# Diacylglycerol and ceramide species in livers of C57BL/6 mice fed a control or trans-fat diet for 8 or 24 weeks

Male C57BL/6 mice were fed either a control diet or a high-fructose, high trans-fat diet for 8 or 24 weeks, a regimen used to model the progression of non-alcoholic fatty liver disease (NAFLD) towards steatohepatitis (NASH). Livers were extracted by the Folch method, and a targeted panel of diacylglycerols and ceramides was measured by reversed-phase liquid chromatography with high-resolution mass spectrometry. Diacylglycerols and ceramides are lipid intermediates that build up in fatty liver and are thought to contribute to hepatic insulin resistance.

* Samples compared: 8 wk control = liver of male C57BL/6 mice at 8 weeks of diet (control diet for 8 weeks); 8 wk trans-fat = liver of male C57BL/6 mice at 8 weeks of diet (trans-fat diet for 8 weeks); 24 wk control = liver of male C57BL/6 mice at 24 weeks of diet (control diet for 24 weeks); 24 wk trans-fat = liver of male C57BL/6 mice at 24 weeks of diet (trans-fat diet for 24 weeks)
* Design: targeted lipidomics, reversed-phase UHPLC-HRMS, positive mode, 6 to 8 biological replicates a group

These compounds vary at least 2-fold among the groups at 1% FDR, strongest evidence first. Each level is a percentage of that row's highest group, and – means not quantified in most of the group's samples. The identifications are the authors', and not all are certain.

* DG 18:0_20:4  8 wk control = 4, 8 wk trans-fat = 34, 24 wk control = 4, 24 wk trans-fat = 100
* DG 16:0_18:1  8 wk control = 7, 8 wk trans-fat = 37, 24 wk control = 6, 24 wk trans-fat = 100
* DG 18:1_18:2  8 wk control = 15, 8 wk trans-fat = 56, 24 wk control = 11, 24 wk trans-fat = 100
* DG 18:1_20:4  8 wk control = 14, 8 wk trans-fat = 42, 24 wk control = 13, 24 wk trans-fat = 100
* DG 16:1_16:1  8 wk control = 16, 8 wk trans-fat = 53, 24 wk control = 11, 24 wk trans-fat = 100
* DG 16:1_18:2  8 wk control = 11, 8 wk trans-fat = 59, 24 wk control = 10, 24 wk trans-fat = 100
* DG 18:1_18:1  8 wk control = 16, 8 wk trans-fat = 51, 24 wk control = 14, 24 wk trans-fat = 100
* DG 20:2_20:4  8 wk control = 14, 8 wk trans-fat = 26, 24 wk control = 11, 24 wk trans-fat = 100
* DG 18:1_22:6  8 wk control = 26, 8 wk trans-fat = 58, 24 wk control = 19, 24 wk trans-fat = 100
* DG 34:2  8 wk control = 21, 8 wk trans-fat = 59, 24 wk control = 19, 24 wk trans-fat = 100
* DG 18:2_20:4  8 wk control = 27, 8 wk trans-fat = 43, 24 wk control = 20, 24 wk trans-fat = 100
* DG 16:1_22:6  8 wk control = 23, 8 wk trans-fat = 70, 24 wk control = 24, 24 wk trans-fat = 100
* Cer 18:1;O2/22:0  8 wk control = 28, 8 wk trans-fat = 100, 24 wk control = 35, 24 wk trans-fat = 67
* DG 16:0_16:1  8 wk control = 13, 8 wk trans-fat = 51, 24 wk control = 18, 24 wk trans-fat = 100
* Cer 18:1;O2/23:0  8 wk control = 43, 8 wk trans-fat = 100, 24 wk control = 48, 24 wk trans-fat = 90
* Cer 18:1;O2/18:0  8 wk control = 36, 8 wk trans-fat = 87, 24 wk control = 45, 24 wk trans-fat = 100
* Cer 18:1;O2/24:1  8 wk control = 48, 8 wk trans-fat = 98, 24 wk control = 51, 24 wk trans-fat = 100
* Cer 18:1;O2/24:0  8 wk control = 48, 8 wk trans-fat = 94, 24 wk control = 52, 24 wk trans-fat = 100
* DG 16:0_18:0  8 wk control = 34, 8 wk trans-fat = 81, 24 wk control = 43, 24 wk trans-fat = 100
* DG 16:0_22:6  8 wk control = 44, 8 wk trans-fat = 88, 24 wk control = 42, 24 wk trans-fat = 100
* Cer 18:1;O2/20:0  8 wk control = 40, 8 wk trans-fat = 100, 24 wk control = 47, 24 wk trans-fat = 57

Nearly every diacylglycerol species peaks after 24 weeks of the trans-fat diet and is already raised at 8 weeks, while the two control groups sit close together. DG 18:0_20:4 and DG 16:0_18:1 show the widest spread. Several long-chain ceramides (d18:1/20:0, 22:0 and 23:0) are instead highest after 8 weeks of the diet, and this is a small targeted panel rather than a full lipidome.